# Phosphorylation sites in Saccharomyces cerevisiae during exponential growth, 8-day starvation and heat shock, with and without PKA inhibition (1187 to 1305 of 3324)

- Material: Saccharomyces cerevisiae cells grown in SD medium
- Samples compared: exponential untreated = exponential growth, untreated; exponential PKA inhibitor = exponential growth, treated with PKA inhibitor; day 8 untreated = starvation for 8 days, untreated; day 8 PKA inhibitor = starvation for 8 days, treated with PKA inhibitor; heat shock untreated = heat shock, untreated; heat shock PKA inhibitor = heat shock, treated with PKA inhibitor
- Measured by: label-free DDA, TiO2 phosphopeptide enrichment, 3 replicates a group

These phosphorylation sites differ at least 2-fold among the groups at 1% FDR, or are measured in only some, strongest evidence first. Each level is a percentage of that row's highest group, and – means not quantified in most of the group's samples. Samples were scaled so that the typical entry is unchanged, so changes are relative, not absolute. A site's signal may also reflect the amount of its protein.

- SEC5 S184 Exocyst complex component SEC5 [P89102] | exponential untreated = 46, exponential PKA inhibitor = 28, day 8 untreated = 82, day 8 PKA inhibitor = 100, heat shock untreated = 33, heat shock PKA inhibitor = 18
- TPI1 S215 Triosephosphate isomerase [P00942] | exponential untreated = –, exponential PKA inhibitor = 12, day 8 untreated = 85, day 8 PKA inhibitor = 100, heat shock untreated = –, heat shock PKA inhibitor = 14
- SSK2 S54 MAP kinase kinase kinase SSK2 [P53599] | exponential untreated = 44, exponential PKA inhibitor = 41, day 8 untreated = 12, day 8 PKA inhibitor = 20, heat shock untreated = 100, heat shock PKA inhibitor = 65
- AIM21 S623 Altered inheritance of mitochondria protein 21 [P40563] | exponential untreated = 26, exponential PKA inhibitor = 19, day 8 untreated = 100, day 8 PKA inhibitor = 26, heat shock untreated = 8, heat shock PKA inhibitor = 34
- GIN4 S883 Serine/threonine-protein kinase GIN4 [Q12263] | exponential untreated = 100, exponential PKA inhibitor = 29, day 8 untreated = –, day 8 PKA inhibitor = –, heat shock untreated = 18, heat shock PKA inhibitor = 13
- VSB1 T845 Vacuolar basic amino acid transporter VSB1 [P53273] | exponential untreated = –, exponential PKA inhibitor = 29, day 8 untreated = –, day 8 PKA inhibitor = 12, heat shock untreated = 81, heat shock PKA inhibitor = 100
- PMA1 S464 Plasma membrane ATPase 1 [P05030] | exponential untreated = 28, exponential PKA inhibitor = 17, day 8 untreated = 100, day 8 PKA inhibitor = 43, heat shock untreated = 26, heat shock PKA inhibitor = 26
- ACF4 S62 Assembly-complementing factor 4 [P47129] | exponential untreated = 100, exponential PKA inhibitor = 33, day 8 untreated = 14, day 8 PKA inhibitor = 18, heat shock untreated = –, heat shock PKA inhibitor = 33
- SGM1 S27 Protein SGM1 [P47166] | exponential untreated = 75, exponential PKA inhibitor = 100, day 8 untreated = –, day 8 PKA inhibitor = –, heat shock untreated = 12, heat shock PKA inhibitor = 17
- LTE1 S956 Guanine nucleotide exchange factor LTE1 [P07866] | exponential untreated = 100, exponential PKA inhibitor = 74, day 8 untreated = –, day 8 PKA inhibitor = –, heat shock untreated = –, heat shock PKA inhibitor = 12
- KKQ8 S232 Probable serine/threonine-protein kinase KKQ8 [P36004] | exponential untreated = 42, exponential PKA inhibitor = 24, day 8 untreated = 6, day 8 PKA inhibitor = 100, heat shock untreated = 51, heat shock PKA inhibitor = 44
- SSE1 S32 Heat shock protein homolog SSE1 [P32589] | exponential untreated = –, exponential PKA inhibitor = –, day 8 untreated = 51, day 8 PKA inhibitor = 100, heat shock untreated = 21, heat shock PKA inhibitor = 15
- HOB2 S2278 Protein YPR117W [Q06116] | exponential untreated = 56, exponential PKA inhibitor = 35, day 8 untreated = 100, day 8 PKA inhibitor = 67, heat shock untreated = 25, heat shock PKA inhibitor = 15
- ECM3 S319 Protein ECM3 [Q99252] | exponential untreated = 28, exponential PKA inhibitor = 38, day 8 untreated = –, day 8 PKA inhibitor = 15, heat shock untreated = 72, heat shock PKA inhibitor = 100
- IST2 S793 Increased sodium tolerance protein 2 [P38250] | exponential untreated = 69, exponential PKA inhibitor = 59, day 8 untreated = 16, day 8 PKA inhibitor = 100, heat shock untreated = 35, heat shock PKA inhibitor = 69
- UPF3 S321 Nonsense-mediated mRNA decay protein 3 [P48412] | exponential untreated = –, exponential PKA inhibitor = –, day 8 untreated = 100, day 8 PKA inhibitor = 12, heat shock untreated = –, heat shock PKA inhibitor = –
- RTG3 S123 Retrograde regulation protein 3 [P38165] | exponential untreated = 31, exponential PKA inhibitor = 100, day 8 untreated = 24, day 8 PKA inhibitor = 61, heat shock untreated = 13, heat shock PKA inhibitor = 30
- SEC7 S777 ADP-ribosylation factor guanine nucleotide-exchange factor SEC7 [P11075] | exponential untreated = 11, exponential PKA inhibitor = 19, day 8 untreated = 13, day 8 PKA inhibitor = 100, heat shock untreated = 4, heat shock PKA inhibitor = 7
- CRP1 S394 Cruciform DNA-recognizing protein 1 [P38845] | exponential untreated = 20, exponential PKA inhibitor = 39, day 8 untreated = 34, day 8 PKA inhibitor = 100, heat shock untreated = 30, heat shock PKA inhibitor = 32
- YCF1 S869 Metal resistance protein YCF1 [P39109] | exponential untreated = 10, exponential PKA inhibitor = –, day 8 untreated = 100, day 8 PKA inhibitor = –, heat shock untreated = 10, heat shock PKA inhibitor = –
- SEF1 S8 Putative transcription factor SEF1 [P34228] | exponential untreated = 10, exponential PKA inhibitor = –, day 8 untreated = 100, day 8 PKA inhibitor = 70, heat shock untreated = –, heat shock PKA inhibitor = 17
- NHA1 S479 and/or S481 Na(+)/H(+) antiporter [Q99271] | exponential untreated = 86, exponential PKA inhibitor = 47, day 8 untreated = 15, day 8 PKA inhibitor = 44, heat shock untreated = 100, heat shock PKA inhibitor = 76
- TSL1 S73 Trehalose synthase complex regulatory subunit TSL1 [P38427] | exponential untreated = 13, exponential PKA inhibitor = 74, day 8 untreated = 28, day 8 PKA inhibitor = 74, heat shock untreated = 33, heat shock PKA inhibitor = 100
- MLP1 S1242 Protein MLP1 [Q02455] | exponential untreated = 49, exponential PKA inhibitor = 100, day 8 untreated = 18, day 8 PKA inhibitor = 45, heat shock untreated = 64, heat shock PKA inhibitor = 13
- ABP1 S478 Actin-binding protein [P15891] | exponential untreated = –, exponential PKA inhibitor = 20, day 8 untreated = 100, day 8 PKA inhibitor = 53, heat shock untreated = 18, heat shock PKA inhibitor = 25
- LEO1 S372 RNA polymerase-associated protein LEO1 [P38439] | exponential untreated = 100, exponential PKA inhibitor = 25, day 8 untreated = 7, day 8 PKA inhibitor = 22, heat shock untreated = 22, heat shock PKA inhibitor = 33
- PAN1 S1003 Actin cytoskeleton-regulatory complex protein PAN1 [P32521] | exponential untreated = 13, exponential PKA inhibitor = 38, day 8 untreated = 30, day 8 PKA inhibitor = 28, heat shock untreated = 39, heat shock PKA inhibitor = 100
- EAF3 S159 Chromatin modification-related protein EAF3 [Q12432] | exponential untreated = –, exponential PKA inhibitor = –, day 8 untreated = 100, day 8 PKA inhibitor = 7, heat shock untreated = –, heat shock PKA inhibitor = –
- STB3 S285 Protein STB3 [Q12427] | exponential untreated = 100, exponential PKA inhibitor = –, day 8 untreated = 48, day 8 PKA inhibitor = 55, heat shock untreated = 16, heat shock PKA inhibitor = –
- NUP100 S730 Nucleoporin NUP100/NSP100 [Q02629] | exponential untreated = –, exponential PKA inhibitor = –, day 8 untreated = 100, day 8 PKA inhibitor = 13, heat shock untreated = –, heat shock PKA inhibitor = –
- NPR1 S137 Nitrogen permease reactivator protein [P22211] | exponential untreated = 15, exponential PKA inhibitor = –, day 8 untreated = –, day 8 PKA inhibitor = –, heat shock untreated = 29, heat shock PKA inhibitor = 100
- SUM1 S738 Suppressor of mar1-1 protein [P46676] | exponential untreated = 100, exponential PKA inhibitor = –, day 8 untreated = –, day 8 PKA inhibitor = 14, heat shock untreated = 61, heat shock PKA inhibitor = 31
- YND1 S579 Golgi apyrase [P40009] | exponential untreated = 100, exponential PKA inhibitor = 90, day 8 untreated = 18, day 8 PKA inhibitor = 36, heat shock untreated = 49, heat shock PKA inhibitor = 61
- RFX1 S173 RFX-like DNA-binding protein RFX1 [P48743] | exponential untreated = 100, exponential PKA inhibitor = 62, day 8 untreated = –, day 8 PKA inhibitor = –, heat shock untreated = 16, heat shock PKA inhibitor = 11
- CDC33 S15 Eukaryotic translation initiation factor 4E [P07260] | exponential untreated = 14, exponential PKA inhibitor = 23, day 8 untreated = 100, day 8 PKA inhibitor = 59, heat shock untreated = 55, heat shock PKA inhibitor = 36
- LAM1 S732 Membrane-anchored lipid-binding protein LAM1 [P38851] | exponential untreated = –, exponential PKA inhibitor = –, day 8 untreated = 32, day 8 PKA inhibitor = 100, heat shock untreated = 14, heat shock PKA inhibitor = 22
- NUP2 S163 Nucleoporin NUP2 [P32499] | exponential untreated = 100, exponential PKA inhibitor = 67, day 8 untreated = –, day 8 PKA inhibitor = –, heat shock untreated = 56, heat shock PKA inhibitor = 11
- YPK2 T66 Serine/threonine-protein kinase YPK2/YKR2 [P18961] | exponential untreated = 10, exponential PKA inhibitor = 25, day 8 untreated = 32, day 8 PKA inhibitor = 100, heat shock untreated = 16, heat shock PKA inhibitor = 14
- KKQ8 S212 Probable serine/threonine-protein kinase KKQ8 [P36004] | exponential untreated = 15, exponential PKA inhibitor = 26, day 8 untreated = 29, day 8 PKA inhibitor = 100, heat shock untreated = 26, heat shock PKA inhibitor = 32
- MLF3 S297 Protein MLF3 [P32047] | exponential untreated = 100, exponential PKA inhibitor = 85, day 8 untreated = –, day 8 PKA inhibitor = 9, heat shock untreated = 34, heat shock PKA inhibitor = 38
- IGO2 S106 mRNA stability protein IGO2 [Q9P305] | exponential untreated = 100, exponential PKA inhibitor = 10, day 8 untreated = –, day 8 PKA inhibitor = –, heat shock untreated = 20, heat shock PKA inhibitor = 31
- KEL1 T467 Kelch repeat-containing protein 1 [P38853] | exponential untreated = –, exponential PKA inhibitor = –, day 8 untreated = 100, day 8 PKA inhibitor = 15, heat shock untreated = –, heat shock PKA inhibitor = –
- SEC4 S11 Ras-related protein SEC4 [P07560] | exponential untreated = 97, exponential PKA inhibitor = 100, day 8 untreated = –, day 8 PKA inhibitor = 33, heat shock untreated = 12, heat shock PKA inhibitor = 18
- CUE5 S188 Ubiquitin-binding protein CUE5 [Q08412] | exponential untreated = –, exponential PKA inhibitor = –, day 8 untreated = –, day 8 PKA inhibitor = 100, heat shock untreated = 14, heat shock PKA inhibitor = 20
- UTP23 S215 rRNA-processing protein UTP23 [Q12339] | exponential untreated = –, exponential PKA inhibitor = –, day 8 untreated = 100, day 8 PKA inhibitor = 56, heat shock untreated = 16, heat shock PKA inhibitor = 15
- CRP1 S390 Cruciform DNA-recognizing protein 1 [P38845] | exponential untreated = 16, exponential PKA inhibitor = 41, day 8 untreated = 33, day 8 PKA inhibitor = 100, heat shock untreated = 34, heat shock PKA inhibitor = 67
- RCN2 S152 Regulator of calcineurin 2 [Q12044] | exponential untreated = 83, exponential PKA inhibitor = 100, day 8 untreated = 17, day 8 PKA inhibitor = 78, heat shock untreated = 82, heat shock PKA inhibitor = 65
- SAP155 S55 SIT4-associating protein SAP155 [P43612] | exponential untreated = 25, exponential PKA inhibitor = 35, day 8 untreated = 100, day 8 PKA inhibitor = 73, heat shock untreated = 20, heat shock PKA inhibitor = 26
- ZEO1 S25 Protein ZEO1 [Q08245] | exponential untreated = 75, exponential PKA inhibitor = 60, day 8 untreated = 15, day 8 PKA inhibitor = 34, heat shock untreated = 81, heat shock PKA inhibitor = 100
- KIN1 S960 Serine/threonine protein kinase KIN1 [P13185] | exponential untreated = –, exponential PKA inhibitor = –, day 8 untreated = 7, day 8 PKA inhibitor = 100, heat shock untreated = 9, heat shock PKA inhibitor = 10
- MTC1 S337 Maintenance of telomere capping protein 1 [P47018] | exponential untreated = 100, exponential PKA inhibitor = 43, day 8 untreated = 8, day 8 PKA inhibitor = 14, heat shock untreated = 63, heat shock PKA inhibitor = 63
- STF2 S69 ATPase-stabilizing factor 15 kDa protein [P16965] | exponential untreated = 87, exponential PKA inhibitor = 16, day 8 untreated = 73, day 8 PKA inhibitor = 100, heat shock untreated = 28, heat shock PKA inhibitor = 41
- CRN1 S485 Coronin-like protein [Q06440] | exponential untreated = 13, exponential PKA inhibitor = 12, day 8 untreated = 100, day 8 PKA inhibitor = 84, heat shock untreated = 32, heat shock PKA inhibitor = 25
- SHS1 S548 Seventh homolog of septin 1 [Q07657] | exponential untreated = 73, exponential PKA inhibitor = 100, day 8 untreated = 13, day 8 PKA inhibitor = 57, heat shock untreated = 84, heat shock PKA inhibitor = 49
- IST2 S763 Increased sodium tolerance protein 2 [P38250] | exponential untreated = 42, exponential PKA inhibitor = 38, day 8 untreated = –, day 8 PKA inhibitor = 11, heat shock untreated = 69, heat shock PKA inhibitor = 100
- BSC6 S41 Bypass of stop codon protein 6 [Q08280] | exponential untreated = 100, exponential PKA inhibitor = 60, day 8 untreated = –, day 8 PKA inhibitor = 16, heat shock untreated = 75, heat shock PKA inhibitor = 44
- BNI4 S364 Protein BNI4 [P53858] | exponential untreated = 85, exponential PKA inhibitor = 19, day 8 untreated = 39, day 8 PKA inhibitor = 13, heat shock untreated = 100, heat shock PKA inhibitor = 79
- GIP4 S495 GLC7-interacting protein 4 [P39732] | exponential untreated = 58, exponential PKA inhibitor = 42, day 8 untreated = 100, day 8 PKA inhibitor = 19, heat shock untreated = 20, heat shock PKA inhibitor = 22
- PGM1 S120 Phosphoglucomutase 1 [P33401] | exponential untreated = 32, exponential PKA inhibitor = 48, day 8 untreated = 13, day 8 PKA inhibitor = 14, heat shock untreated = 74, heat shock PKA inhibitor = 100
- RCN2 S187 Regulator of calcineurin 2 [Q12044] | exponential untreated = 14, exponential PKA inhibitor = 12, day 8 untreated = 100, day 8 PKA inhibitor = 30, heat shock untreated = 34, heat shock PKA inhibitor = 17
- BEM3 S488 GTPase-activating protein BEM3 [P32873] | exponential untreated = –, exponential PKA inhibitor = –, day 8 untreated = 10, day 8 PKA inhibitor = 100, heat shock untreated = 62, heat shock PKA inhibitor = 78
- RRP5 S188 rRNA biogenesis protein RRP5 [Q05022] | exponential untreated = –, exponential PKA inhibitor = –, day 8 untreated = 100, day 8 PKA inhibitor = –, heat shock untreated = 13, heat shock PKA inhibitor = –
- YGR127W S301 Uncharacterized protein YGR127W [P53275] | exponential untreated = 12, exponential PKA inhibitor = 12, day 8 untreated = 45, day 8 PKA inhibitor = 100, heat shock untreated = 18, heat shock PKA inhibitor = 48
- FHL1 S44 Pre-rRNA-processing protein FHL1 [P39521] | exponential untreated = 100, exponential PKA inhibitor = 90, day 8 untreated = 16, day 8 PKA inhibitor = 21, heat shock untreated = 61, heat shock PKA inhibitor = 70
- SEC18 S226 Vesicular-fusion protein SEC18 [P18759] | exponential untreated = 100, exponential PKA inhibitor = 80, day 8 untreated = 37, day 8 PKA inhibitor = 18, heat shock untreated = 33, heat shock PKA inhibitor = 35
- PKH1 S513 Serine/threonine-protein kinase PKH1 [Q03407] | exponential untreated = –, exponential PKA inhibitor = –, day 8 untreated = 100, day 8 PKA inhibitor = 24, heat shock untreated = 13, heat shock PKA inhibitor = –
- PKH2 S51 Serine/threonine-protein kinase PKH2 [Q12236] | exponential untreated = 26, exponential PKA inhibitor = 19, day 8 untreated = 100, day 8 PKA inhibitor = 55, heat shock untreated = 6, heat shock PKA inhibitor = 9
- RPN13 S135 26S proteasome regulatory subunit RPN13 [O13563] | exponential untreated = 67, exponential PKA inhibitor = 100, day 8 untreated = 30, day 8 PKA inhibitor = 21, heat shock untreated = 85, heat shock PKA inhibitor = 59
- ECM3 S300 Protein ECM3 [Q99252] | exponential untreated = 52, exponential PKA inhibitor = 41, day 8 untreated = 17, day 8 PKA inhibitor = 20, heat shock untreated = 79, heat shock PKA inhibitor = 100
- SPO14 S30 Phospholipase D1 [P36126] | exponential untreated = –, exponential PKA inhibitor = 18, day 8 untreated = –, day 8 PKA inhibitor = 16, heat shock untreated = 38, heat shock PKA inhibitor = 100
- STB3 S9 Protein STB3 [Q12427] | exponential untreated = 21, exponential PKA inhibitor = –, day 8 untreated = 35, day 8 PKA inhibitor = 100, heat shock untreated = 16, heat shock PKA inhibitor = 48
- RAD52 S302 DNA repair and recombination protein RAD52 [P06778] | exponential untreated = –, exponential PKA inhibitor = –, day 8 untreated = 11, day 8 PKA inhibitor = –, heat shock untreated = 51, heat shock PKA inhibitor = 100
- BCP1 S211 Protein BCP1 [Q06338] | exponential untreated = –, exponential PKA inhibitor = –, day 8 untreated = 100, day 8 PKA inhibitor = –, heat shock untreated = 9, heat shock PKA inhibitor = 10
- HHO1 S174 Histone H1 [P53551] | exponential untreated = 28, exponential PKA inhibitor = 19, day 8 untreated = 88, day 8 PKA inhibitor = 100, heat shock untreated = 36, heat shock PKA inhibitor = –
- MSG5 S22 Tyrosine-protein phosphatase MSG5 [P38590] | exponential untreated = 100, exponential PKA inhibitor = 58, day 8 untreated = 14, day 8 PKA inhibitor = –, heat shock untreated = 61, heat shock PKA inhibitor = 31
- STE20 T218 Serine/threonine-protein kinase STE20 [Q03497] | exponential untreated = 100, exponential PKA inhibitor = 12, day 8 untreated = 10, day 8 PKA inhibitor = –, heat shock untreated = 18, heat shock PKA inhibitor = –
- CRP1 T344 Cruciform DNA-recognizing protein 1 [P38845] | exponential untreated = –, exponential PKA inhibitor = 11, day 8 untreated = –, day 8 PKA inhibitor = 100, heat shock untreated = –, heat shock PKA inhibitor = –
- TRS85 S95 Trafficking protein particle complex III-specific subunit 85 [P46944] | exponential untreated = 21, exponential PKA inhibitor = 27, day 8 untreated = 100, day 8 PKA inhibitor = 72, heat shock untreated = 33, heat shock PKA inhibitor = 13
- IVY1 S12 Protein IVY1 [Q04934] | exponential untreated = 28, exponential PKA inhibitor = 11, day 8 untreated = 83, day 8 PKA inhibitor = 55, heat shock untreated = 72, heat shock PKA inhibitor = 100
- BOI1 S359 BEM1-interacting protein 1 [P38041] | exponential untreated = 100, exponential PKA inhibitor = 94, day 8 untreated = 19, day 8 PKA inhibitor = –, heat shock untreated = –, heat shock PKA inhibitor = 53
- CRN1 S456 Coronin-like protein [Q06440] | exponential untreated = 23, exponential PKA inhibitor = 18, day 8 untreated = 26, day 8 PKA inhibitor = 100, heat shock untreated = 13, heat shock PKA inhibitor = 19
- MDG1 S211 Signal transduction protein MDG1 [P53885] | exponential untreated = 33, exponential PKA inhibitor = 21, day 8 untreated = 27, day 8 PKA inhibitor = 100, heat shock untreated = 15, heat shock PKA inhibitor = –
- FAB1 S186 1-phosphatidylinositol 3-phosphate 5-kinase FAB1 [P34756] | exponential untreated = 61, exponential PKA inhibitor = 58, day 8 untreated = 100, day 8 PKA inhibitor = –, heat shock untreated = 17, heat shock PKA inhibitor = 31
- VSB1 S149 Vacuolar basic amino acid transporter VSB1 [P53273] | exponential untreated = 20, exponential PKA inhibitor = 40, day 8 untreated = –, day 8 PKA inhibitor = 12, heat shock untreated = 100, heat shock PKA inhibitor = 71
- WAR1 T128 Weak acid resistance protein 1 [Q03631] | exponential untreated = –, exponential PKA inhibitor = 44, day 8 untreated = 100, day 8 PKA inhibitor = 8, heat shock untreated = 56, heat shock PKA inhibitor = 68
- ROG3 S475 Protein ROG3 [P43602] | exponential untreated = –, exponential PKA inhibitor = –, day 8 untreated = 100, day 8 PKA inhibitor = 9, heat shock untreated = –, heat shock PKA inhibitor = –
- APL5 S755 AP-3 complex subunit delta [Q08951] | exponential untreated = 14, exponential PKA inhibitor = –, day 8 untreated = 84, day 8 PKA inhibitor = 100, heat shock untreated = 45, heat shock PKA inhibitor = 50
- CIC1 S365 Proteasome-interacting protein CIC1 [P38779] | exponential untreated = –, exponential PKA inhibitor = –, day 8 untreated = 100, day 8 PKA inhibitor = 73, heat shock untreated = 15, heat shock PKA inhibitor = –
- AKL1 S420 Serine/threonine-protein kinase AKL1 [P38080] | exponential untreated = 17, exponential PKA inhibitor = 24, day 8 untreated = 100, day 8 PKA inhibitor = 41, heat shock untreated = 35, heat shock PKA inhibitor = 36
- SBE22 S517 Protein SBE22 [P38814] | exponential untreated = 100, exponential PKA inhibitor = 78, day 8 untreated = 39, day 8 PKA inhibitor = 14, heat shock untreated = 32, heat shock PKA inhibitor = 32
- FUN26 S27 Nucleoside transporter FUN26 [P31381] | exponential untreated = 10, exponential PKA inhibitor = 51, day 8 untreated = 55, day 8 PKA inhibitor = 19, heat shock untreated = 60, heat shock PKA inhibitor = 100
- PRP16 T504 Pre-mRNA-splicing factor ATP-dependent RNA helicase PRP16 [P15938] | exponential untreated = 5, exponential PKA inhibitor = –, day 8 untreated = 45, day 8 PKA inhibitor = 100, heat shock untreated = 15, heat shock PKA inhibitor = 11
- STE20 S576 Serine/threonine-protein kinase STE20 [Q03497] | exponential untreated = 100, exponential PKA inhibitor = 22, day 8 untreated = –, day 8 PKA inhibitor = –, heat shock untreated = 10, heat shock PKA inhibitor = –
- PXR1 S230 Protein PXR1 [P53335] | exponential untreated = 24, exponential PKA inhibitor = 8, day 8 untreated = 100, day 8 PKA inhibitor = 16, heat shock untreated = 17, heat shock PKA inhibitor = 12
- IST2 T771 Increased sodium tolerance protein 2 [P38250] | exponential untreated = –, exponential PKA inhibitor = –, day 8 untreated = 100, day 8 PKA inhibitor = –, heat shock untreated = 10, heat shock PKA inhibitor = 15
- YKT6 S182 Synaptobrevin homolog YKT6 [P36015] | exponential untreated = 89, exponential PKA inhibitor = 100, day 8 untreated = –, day 8 PKA inhibitor = 56, heat shock untreated = 30, heat shock PKA inhibitor = 14
- SKI2 S209 Antiviral helicase SKI2 [P35207] | exponential untreated = 100, exponential PKA inhibitor = 69, day 8 untreated = 38, day 8 PKA inhibitor = 19, heat shock untreated = 72, heat shock PKA inhibitor = 48
- RAD53 S175 Serine/threonine-protein kinase RAD53 [P22216] | exponential untreated = –, exponential PKA inhibitor = 36, day 8 untreated = –, day 8 PKA inhibitor = 100, heat shock untreated = 12, heat shock PKA inhibitor = 18
- RTT103 S297 Regulator of Ty1 transposition protein 103 [Q05543] | exponential untreated = –, exponential PKA inhibitor = –, day 8 untreated = 100, day 8 PKA inhibitor = 12, heat shock untreated = 18, heat shock PKA inhibitor = 13
- TIF4631 T183 Eukaryotic initiation factor 4F subunit p150 [P39935] | exponential untreated = –, exponential PKA inhibitor = –, day 8 untreated = 100, day 8 PKA inhibitor = 12, heat shock untreated = 12, heat shock PKA inhibitor = 21
- DOT6 S487 Transcriptional regulatory protein DOT6 [P40059] | exponential untreated = 48, exponential PKA inhibitor = 21, day 8 untreated = –, day 8 PKA inhibitor = –, heat shock untreated = 100, heat shock PKA inhibitor = 41
- AXL2 S730 Axial budding pattern protein 2 [P38928] | exponential untreated = 100, exponential PKA inhibitor = 64, day 8 untreated = –, day 8 PKA inhibitor = –, heat shock untreated = 13, heat shock PKA inhibitor = 19
- CDC3 S503 Cell division control protein 3 [P32457] | exponential untreated = 100, exponential PKA inhibitor = 57, day 8 untreated = 26, day 8 PKA inhibitor = 33, heat shock untreated = 17, heat shock PKA inhibitor = 17
- GLC3 S190 1,4-alpha-glucan-branching enzyme [P32775] | exponential untreated = –, exponential PKA inhibitor = –, day 8 untreated = 100, day 8 PKA inhibitor = 71, heat shock untreated = 13, heat shock PKA inhibitor = 27
- UTR1 S451 NAD(+) kinase [P21373] | exponential untreated = –, exponential PKA inhibitor = –, day 8 untreated = 100, day 8 PKA inhibitor = 14, heat shock untreated = –, heat shock PKA inhibitor = –
- TCO89 S120 Target of rapamycin complex 1 subunit TCO89 [Q08921] | exponential untreated = –, exponential PKA inhibitor = –, day 8 untreated = 100, day 8 PKA inhibitor = 31, heat shock untreated = 23, heat shock PKA inhibitor = 14
- TGL1 S538 Sterol esterase TGL1 [P34163] | exponential untreated = 62, exponential PKA inhibitor = 34, day 8 untreated = 54, day 8 PKA inhibitor = 100, heat shock untreated = 19, heat shock PKA inhibitor = 28
- RPN8 S319 26S proteasome regulatory subunit RPN8 [Q08723] | exponential untreated = 9, exponential PKA inhibitor = 16, day 8 untreated = 27, day 8 PKA inhibitor = 14, heat shock untreated = 23, heat shock PKA inhibitor = 100
- SOK1 S191 Protein SOK1 [P40317] | exponential untreated = 48, exponential PKA inhibitor = 83, day 8 untreated = 42, day 8 PKA inhibitor = 100, heat shock untreated = 23, heat shock PKA inhibitor = 25
- MSN2 S208 Zinc finger protein MSN2 [P33748] | exponential untreated = 100, exponential PKA inhibitor = 99, day 8 untreated = 16, day 8 PKA inhibitor = 43, heat shock untreated = 63, heat shock PKA inhibitor = 48
- HXK1 S293 Hexokinase-1 [P04806] | exponential untreated = –, exponential PKA inhibitor = –, day 8 untreated = 100, day 8 PKA inhibitor = 88, heat shock untreated = 17, heat shock PKA inhibitor = 32
- RCN2 S201 Regulator of calcineurin 2 [Q12044] | exponential untreated = 67, exponential PKA inhibitor = 100, day 8 untreated = 71, day 8 PKA inhibitor = –, heat shock untreated = 16, heat shock PKA inhibitor = 23
- SLG1 T356 Protein SLG1 [P54867] | exponential untreated = 100, exponential PKA inhibitor = 82, day 8 untreated = –, day 8 PKA inhibitor = –, heat shock untreated = 25, heat shock PKA inhibitor = 22
- TMA20 S47 Translation machinery-associated protein 20 [P89886] | exponential untreated = –, exponential PKA inhibitor = –, day 8 untreated = 100, day 8 PKA inhibitor = 16, heat shock untreated = –, heat shock PKA inhibitor = –
- ENP2 S569 Ribosome biogenesis protein ENP2 [P48234] | exponential untreated = –, exponential PKA inhibitor = –, day 8 untreated = 100, day 8 PKA inhibitor = 15, heat shock untreated = –, heat shock PKA inhibitor = –
- RPS1B T254 Small ribosomal subunit protein eS1B [P23248] | exponential untreated = –, exponential PKA inhibitor = –, day 8 untreated = 100, day 8 PKA inhibitor = –, heat shock untreated = –, heat shock PKA inhibitor = 13
- PHO81 S542 Phosphate system positive regulatory protein PHO81 [P17442] | exponential untreated = –, exponential PKA inhibitor = –, day 8 untreated = 100, day 8 PKA inhibitor = 14, heat shock untreated = –, heat shock PKA inhibitor = –
- SWH1 S488 Oxysterol-binding protein homolog 1 [P35845] | exponential untreated = 37, exponential PKA inhibitor = 35, day 8 untreated = 100, day 8 PKA inhibitor = 39, heat shock untreated = 14, heat shock PKA inhibitor = –
- PSK1 S1018 Serine/threonine-protein kinase PSK1 [P31374] | exponential untreated = –, exponential PKA inhibitor = –, day 8 untreated = 42, day 8 PKA inhibitor = 100, heat shock untreated = 10, heat shock PKA inhibitor = –